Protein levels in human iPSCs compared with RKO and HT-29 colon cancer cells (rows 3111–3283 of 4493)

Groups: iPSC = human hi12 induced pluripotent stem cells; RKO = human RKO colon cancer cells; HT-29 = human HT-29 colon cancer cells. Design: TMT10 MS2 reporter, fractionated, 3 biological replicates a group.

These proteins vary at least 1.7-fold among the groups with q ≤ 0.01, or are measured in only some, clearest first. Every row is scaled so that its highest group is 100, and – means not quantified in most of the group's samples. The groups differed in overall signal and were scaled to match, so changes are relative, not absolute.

| symbol | protein id | protein name | iPSC | RKO | HT-29 |
| --- | --- | --- | --- | --- | --- |
| CLASP1 | Q7Z460 | CLIP-associating protein 1 | 100 | 95 | 49 |
| ARF6 | P62330 | ADP-ribosylation factor 6 | 56 | 100 | 34 |
| IRGQ | Q8WZA9 | Immunity-related GTPase family Q protein | 100 | 52 | 75 |
| NUP42 | O15504 | Nucleoporin NUP42 | 75 | 39 | 100 |
| OSBP | P22059 | Oxysterol-binding protein 1 | 54 | 100 | 100 |
| CDKN2AIP | Q9NXV6 | CDKN2A-interacting protein | 53 | 100 | 52 |
| DNAJC3 | Q13217 | DnaJ homolog subfamily C member 3 | 53 | 59 | 100 |
| CCDC85C | A6NKD9 | Coiled-coil domain-containing protein 85C | 53 | 100 | 37 |
| KLHL9/KLHL13 | Q9P2J3 | Kelch-like protein 9 | 82 | 100 | 44 |
| VPS72 | Q15906 | Vacuolar protein sorting-associated protein 72 homolog | 84 | 44 | 100 |
| MAPKBP1 | O60336 | Mitogen-activated protein kinase-binding protein 1 | 31 | 100 | – |
| DHX35 | Q9H5Z1 | Probable ATP-dependent RNA helicase DHX35 | 100 | 44 | 92 |
| CTDP1 | Q9Y5B0 | RNA polymerase II subunit A C-terminal domain phosphatase | 100 | 64 | 49 |
| SAMD4A | Q9UPU9 | Protein Smaug homolog 1 | 58 | 100 | 31 |
| CACNA2D1 | P54289 | Voltage-dependent calcium channel subunit alpha-2/delta-1 | 100 | 30 | 69 |
| KIF4A | O95239 | Chromosome-associated kinesin KIF4A | 65 | 53 | 100 |
| TBC1D10A | Q9BXI6 | TBC1 domain family member 10A | 33 | 100 | 84 |
| DVL3 | Q92997 | Segment polarity protein dishevelled homolog DVL-3 | 88 | 44 | 100 |
| TTC27 | Q6P3X3 | Tetratricopeptide repeat protein 27 | 75 | 100 | 48 |
| EPG5 | Q9HCE0 | Ectopic P granules protein 5 homolog | 46 | 100 | 38 |
| PEX14 | O75381 | Peroxisomal membrane protein PEX14 | 62 | 49 | 100 |
| RRP8 | O43159 | Ribosomal RNA-processing protein 8 | 45 | 58 | 100 |
| KDSR | Q06136 | 3-ketodihydrosphingosine reductase | 83 | 43 | 100 |
| SGPL1 | O95470 | Sphingosine-1-phosphate lyase 1 | 73 | 53 | 100 |
| EED | O75530 | Polycomb protein EED | 42 | 100 | 44 |
| PPIE | Q9UNP9 | Peptidyl-prolyl cis-trans isomerase E | 53 | 86 | 100 |
| RPL14 | P50914 | Large ribosomal subunit protein eL14 | 74 | 48 | 100 |
| SCAMP2 | O15127 | Secretory carrier-associated membrane protein 2 | 75 | 38 | 100 |
| SEC11A | P67812 | Signal peptidase complex catalytic subunit SEC11A | 100 | 50 | 96 |
| RABAC1 | Q9UI14 | Prenylated Rab acceptor protein 1 | 100 | 38 | 77 |
| NPTN | Q9Y639 | Neuroplastin | 68 | 50 | 100 |
| RAB1B | Q9H0U4 | Ras-related protein Rab-1B | 49 | 55 | 100 |
| MAP3K2 | Q9Y2U5 | Mitogen-activated protein kinase kinase kinase 2 | 45 | 69 | 100 |
| RUFY3 | Q7L099 | Protein RUFY3 | 88 | 49 | 100 |
| HDLBP | Q00341 | Vigilin | 71 | 53 | 100 |
| HMGN2 | P05204 | Non-histone chromosomal protein HMG-17 | 44 | 65 | 100 |
| GGA2 | Q9UJY4 | ADP-ribosylation factor-binding protein GGA2 | 100 | 50 | 79 |
| ATPAF1 | Q5TC12 | ATP synthase mitochondrial F1 complex assembly factor 1 | 58 | 48 | 100 |
| SURF1 | Q15526 | Surfeit locus protein 1 | 100 | 42 | 88 |
| DERA | Q9Y315 | Deoxyribose-phosphate aldolase | 49 | 100 | 78 |
| DNAAF5 | Q86Y56 | Dynein axonemal assembly factor 5 | 85 | 50 | 100 |
| WASHC2A | Q641Q2 | WASH complex subunit 2A | 45 | 100 | 72 |
| ISOC1 | Q96CN7 | Isochorismatase domain-containing protein 1 | 50 | 75 | 100 |
| TMCO1 | Q9UM00 | Calcium load-activated calcium channel | 52 | 48 | 100 |
| WDR82 | Q6UXN9 | WD repeat-containing protein 82 | 76 | 100 | 49 |
| ANXA5 | P08758 | Annexin A5 | 52 | 100 | 78 |
| PDHB | P11177 | Pyruvate dehydrogenase E1 component subunit beta, mitochondrial | 100 | 54 | 54 |
| USP28 | Q96RU2 | Ubiquitin carboxyl-terminal hydrolase 28 | 100 | 51 | 68 |
| CPSF4 | O95639 | Cleavage and polyadenylation specificity factor subunit 4 | 82 | 100 | 47 |
| DPH2 | Q9BQC3 | 2-(3-amino-3-carboxypropyl)histidine synthase subunit 2 | 100 | 75 | 35 |
| DHX36 | Q9H2U1 | ATP-dependent DNA/RNA helicase DHX36 | 100 | 53 | 68 |
| COPG1 | Q9Y678 | Coatomer subunit gamma-1 | 54 | 100 | 94 |
| CAPZA1 | P52907 | F-actin-capping protein subunit alpha-1 | 53 | 79 | 100 |
| GTF2E1 | P29083 | General transcription factor IIE subunit 1 | 100 | 67 | 47 |
| GPR107 | Q5VW38 | Protein GPR107 | 42 | 100 | 36 |
| POMGNT2 | Q8NAT1 | Protein O-linked-mannose beta-1,4-N-acetylglucosaminyltransferase 2 | 82 | 100 | 38 |
| STAMBP | O95630 | STAM-binding protein | 50 | 70 | 100 |
| CEP55 | Q53EZ4 | Centrosomal protein of 55 kDa | 53 | 54 | 100 |
| SUN2 | Q9UH99 | SUN domain-containing protein 2 | 28 | 29 | 100 |
| ALDH6A1 | Q02252 | Methylmalonate-semialdehyde/malonate-semialdehyde dehydrogenase [acylating], mitochondrial | 100 | 51 | 50 |
| NAGK | Q9UJ70 | N-acetyl-D-glucosamine kinase | 100 | 96 | 44 |
| PATZ1 | Q9HBE1 | POZ-, AT hook-, and zinc finger-containing protein 1 | 100 | 56 | 32 |
| PGRMC1 | O00264 | Membrane-associated progesterone receptor component 1 | 100 | 50 | 60 |
| MTA1 | Q13330 | Metastasis-associated protein MTA1 | 100 | 62 | 45 |
| USP8 | P40818 | Ubiquitin carboxyl-terminal hydrolase 8 | 52 | 52 | 100 |
| MRTFB | Q9ULH7 | Myocardin-related transcription factor B | 50 | 46 | 100 |
| MGRN1 | O60291 | E3 ubiquitin-protein ligase MGRN1 | 94 | 100 | 44 |
| PDRG1 | Q9NUG6 | p53 and DNA damage-regulated protein 1 | 49 | 95 | 100 |
| CERK | Q8TCT0 | Ceramide kinase | 100 | 89 | 43 |
| XPO6 | Q96QU8 | Exportin-6 | 61 | 100 | 40 |
| GLUL | P15104 | Glutamine synthetase | 100 | 47 | 59 |
| HLCS | P50747 | Biotin--protein ligase | 45 | 100 | 58 |
| SS18 | Q15532 | Protein SSXT | 77 | 100 | 41 |
| CSTF3 | Q12996 | Cleavage stimulation factor subunit 3 | 97 | 100 | 46 |
| USE1 | Q9NZ43 | Vesicle transport protein USE1 | 50 | 71 | 100 |
| IFT81 | Q8WYA0 | Intraflagellar transport protein 81 homolog | 100 | 52 | 86 |
| MAN2B1 | O00754 | Lysosomal alpha-mannosidase | 100 | 58 | 46 |
| ERAP1 | Q9NZ08 | Endoplasmic reticulum aminopeptidase 1 | 47 | 100 | 64 |
| ACTN1 | P12814 | Alpha-actinin-1 | 67 | 100 | 45 |
| STARD3 | Q14849 | StAR-related lipid transfer protein 3 | 23 | 100 | – |
| NME2 | P22392 | Nucleoside diphosphate kinase B | 53 | 100 | 79 |
| MAP4K5 | Q9Y4K4 | Mitogen-activated protein kinase kinase kinase kinase 5 | 56 | 100 | 45 |
| PRP4K | Q13523 | Serine/threonine-protein kinase PRP4 homolog | 77 | 100 | 49 |
| MRPL38 | Q96DV4 | Large ribosomal subunit protein mL38 | 83 | 48 | 100 |
| TKFC | Q3LXA3 | Triokinase/FMN cyclase | 56 | 53 | 100 |
| PPIB | P23284 | Peptidyl-prolyl cis-trans isomerase B | 54 | 57 | 100 |
| AAGAB | Q6PD74 | Alpha- and gamma-adaptin-binding protein p34 | 47 | 59 | 100 |
| RTRAF | Q9Y224 | RNA transcription, translation and transport factor protein | 100 | 95 | 51 |
| RPL24 | P83731 | Large ribosomal subunit protein eL24 | 80 | 49 | 100 |
| ZNF280C | Q8ND82 | Zinc finger protein 280C | 59 | 100 | 49 |
| FKBP8 | Q14318 | Peptidyl-prolyl cis-trans isomerase FKBP8 | 100 | 51 | 50 |
| AKAP10 | O43572 | A-kinase anchor protein 10, mitochondrial | 54 | 100 | 40 |
| TIAM1 | Q13009 | Rho guanine nucleotide exchange factor TIAM1 | 100 | 32 | – |
| EIF2S2 | P20042 | Eukaryotic translation initiation factor 2 subunit 2 | 54 | 100 | 58 |
| KPNA1 | P52294 | Importin subunit alpha-5 | 52 | 97 | 100 |
| PTPA | Q15257 | Serine/threonine-protein phosphatase 2A activator | 47 | 100 | 54 |
| COL6A2 | P12110 | Collagen alpha-2(VI) chain | 100 | 29 | 49 |
| SBDS | Q9Y3A5 | Ribosome maturation protein SBDS | 45 | 100 | 60 |
| GFM1 | Q96RP9 | Elongation factor G, mitochondrial | 54 | 89 | 100 |
| PARVA | Q9NVD7 | Alpha-parvin | 50 | 100 | 83 |
| CTR9 | Q6PD62 | RNA polymerase-associated protein CTR9 homolog | 80 | 50 | 100 |
| FYCO1 | Q9BQS8 | FYVE and coiled-coil domain-containing protein 1 | 52 | 100 | 60 |
| CMTM6 | Q9NX76 | CKLF-like MARVEL transmembrane domain-containing protein 6 | 92 | 100 | 33 |
| GGA3 | Q9NZ52 | ADP-ribosylation factor-binding protein GGA3 | 100 | 46 | 61 |
| LLGL1 | Q15334 | Lethal(2) giant larvae protein homolog 1 | 100 | 49 | 59 |
| ZNF316 | A6NFI3 | Zinc finger protein 316 | 97 | 39 | 100 |
| LZIC | Q8WZA0 | Protein LZIC | 49 | 100 | 71 |
| AGO1 | Q9UL18 | Protein argonaute-1 | 100 | 74 | 47 |
| GAS2L1 | Q99501 | GAS2-like protein 1 | 33 | 29 | 100 |
| PIGT | Q969N2 | GPI-anchor transamidase component PIGT | 61 | 45 | 100 |
| AHCY | P23526 | Adenosylhomocysteinase | 91 | 53 | 100 |
| ATRX | P46100 | Transcriptional regulator ATRX | 94 | 55 | 100 |
| BBS4 | Q96RK4 | BBSome complex member BBS4 | 79 | 100 | 25 |
| ANAPC4 | Q9UJX5 | Anaphase-promoting complex subunit 4 | 52 | 100 | 43 |
| CCDC14 | Q49A88 | Coiled-coil domain-containing protein 14 | 100 | 42 | 56 |
| EIF3L | Q9Y262 | Eukaryotic translation initiation factor 3 subunit L | 69 | 100 | 46 |
| SLC25A5 | P05141 | ADP/ATP translocase 2 | 52 | 78 | 100 |
| STX1A | Q16623 | Syntaxin-1A | 47 | 100 | 52 |
| PCNT | O95613 | Pericentrin | 65 | 49 | 100 |
| LIN37 | Q96GY3 | Protein lin-37 homolog | 45 | 66 | 100 |
| ZFYVE1 | Q9HBF4 | Zinc finger FYVE domain-containing protein 1 | 100 | 52 | 46 |
| ACTR3 | P61158 | Actin-related protein 3 | 52 | 70 | 100 |
| IPO13 | O94829 | Importin-13 | 95 | 100 | 41 |
| TBCA | O75347 | Tubulin-specific chaperone A | 100 | 54 | 66 |
| MAPKAPK2 | P49137 | MAP kinase-activated protein kinase 2 | 50 | 100 | 59 |
| HOXA13/HOXC13 | P31271 | Homeobox protein Hox-A13 | 41 | 37 | 100 |
| RGS19/RGS17/RGS20 | P49795 | Regulator of G-protein signaling 19 | 41 | 100 | 91 |
| ALDOA | P04075 | Fructose-bisphosphate aldolase A | 51 | 65 | 100 |
| CFAP36 | Q96G28 | Cilia- and flagella-associated protein 36 | 40 | 100 | 59 |
| NOL11 | Q9H8H0 | Nucleolar protein 11 | 56 | 100 | 51 |
| ELP6 | Q0PNE2 | Elongator complex protein 6 | 79 | 100 | 31 |
| TMED5 | Q9Y3A6 | Transmembrane emp24 domain-containing protein 5 | 41 | 51 | 100 |
| AURKB | Q96GD4 | Aurora kinase B | 100 | 50 | 56 |
| BPTF | Q12830 | Nucleosome-remodeling factor subunit BPTF | 100 | 54 | 78 |
| TXN2 | Q99757 | Thioredoxin, mitochondrial | 45 | 100 | 42 |
| GXYLT1 | Q4G148 | Glucoside xylosyltransferase 1 | 43 | 100 | 48 |
| NSD3 | Q9BZ95 | Histone-lysine N-methyltransferase NSD3 | 62 | 100 | 46 |
| ACP6 | Q9NPH0 | Lysophosphatidic acid phosphatase type 6 | 49 | 26 | 100 |
| SIL1 | Q9H173 | Nucleotide exchange factor SIL1 | 50 | 100 | 69 |
| AHDC1 | Q5TGY3 | Transcription factor Gibbin | 62 | 36 | 100 |
| NPC1 | O15118 | NPC intracellular cholesterol transporter 1 | 100 | 47 | 55 |
| CYP20A1 | Q6UW02 | Cytochrome P450 20A1 | 93 | 100 | 32 |
| OGFOD3 | Q6PK18 | 2-oxoglutarate and iron-dependent oxygenase domain-containing protein 3 | 53 | 45 | 100 |
| ATG14 | Q6ZNE5 | Beclin 1-associated autophagy-related key regulator | 100 | 57 | 45 |
| SPRYD4 | Q8WW59 | SPRY domain-containing protein 4 | 49 | 100 | 61 |
| GNS | P15586 | N-acetylglucosamine-6-sulfatase | 46 | 100 | 66 |
| NUFIP1 | Q9UHK0 | FMR1-interacting protein NUFIP1 | 100 | 46 | 82 |
| FKBP15 | Q5T1M5 | FK506-binding protein 15 | 54 | 100 | 71 |
| H2AZ2/H2AZ1 | Q71UI9 | Histone H2A.V | 100 | 53 | 89 |
| CDYL | Q9Y232 | Chromodomain Y-like protein | 53 | 95 | 100 |
| ACO1 | P21399 | Cytoplasmic aconitate hydratase | 54 | 60 | 100 |
| TMEM87B | Q96K49 | Transmembrane protein 87B | 39 | 57 | 100 |
| A0A1P0AZG4 | A0A1P0AZG4 |  | 49 | 100 | 84 |
| RRAGA/RRAGB | Q7L523 | Ras-related GTP-binding protein A | 55 | 100 | 42 |
| TUT1 | Q9H6E5 | Speckle targeted PIP5K1A-regulated poly(A) polymerase | 100 | 50 | 75 |
| CADM1 | Q9BY67 | Cell adhesion molecule 1 | 63 | 100 | 38 |
| EHD1 | Q9H4M9 | EH domain-containing protein 1 | 53 | 100 | 87 |
| SEC31A | O94979 | Protein transport protein Sec31A | 94 | 51 | 100 |
| SH3BGRL | O75368 | Adapter SH3BGRL | 100 | 51 | 61 |
| BPGM | P07738 | Bisphosphoglycerate mutase | 100 | 40 | 54 |
| MTFP1 | Q9UDX5 | Mitochondrial fission process protein 1 | 97 | 100 | 41 |
| TRIM56 | Q9BRZ2 | E3 ubiquitin-protein ligase TRIM56 | 51 | 100 | 75 |
| ALG9 | Q9H6U8 | Alpha-1,2-mannosyltransferase ALG9 | 93 | 39 | 100 |
| MRPL30 | Q8TCC3 | Large ribosomal subunit protein uL30m | 56 | 43 | 100 |
| MPP2 | Q14168 | MAGUK p55 subfamily member 2 | 100 | 86 | 43 |
| DCAF16 | Q9NXF7 | DDB1- and CUL4-associated factor 16 | 63 | 48 | 100 |
| NADSYN1 | Q6IA69 | Glutamine-dependent NAD(+) synthetase | 47 | 77 | 100 |
| UBE2J1 | Q9Y385 | Ubiquitin-conjugating enzyme E2 J1 | 44 | 100 | 58 |
| TRAF2 | Q12933 | TNF receptor-associated factor 2 | 54 | 100 | 59 |
| MICU1 | Q9BPX6 | Calcium uptake protein 1, mitochondrial | 54 | 100 | 51 |
| RAD23B | P54727 | UV excision repair protein RAD23 homolog B | 50 | 100 | 58 |
| RIC8A | Q9NPQ8 | Chaperone Ric-8A | 52 | 100 | 69 |
| HMGB3 | O15347 | High mobility group protein B3 | 100 | 50 | 71 |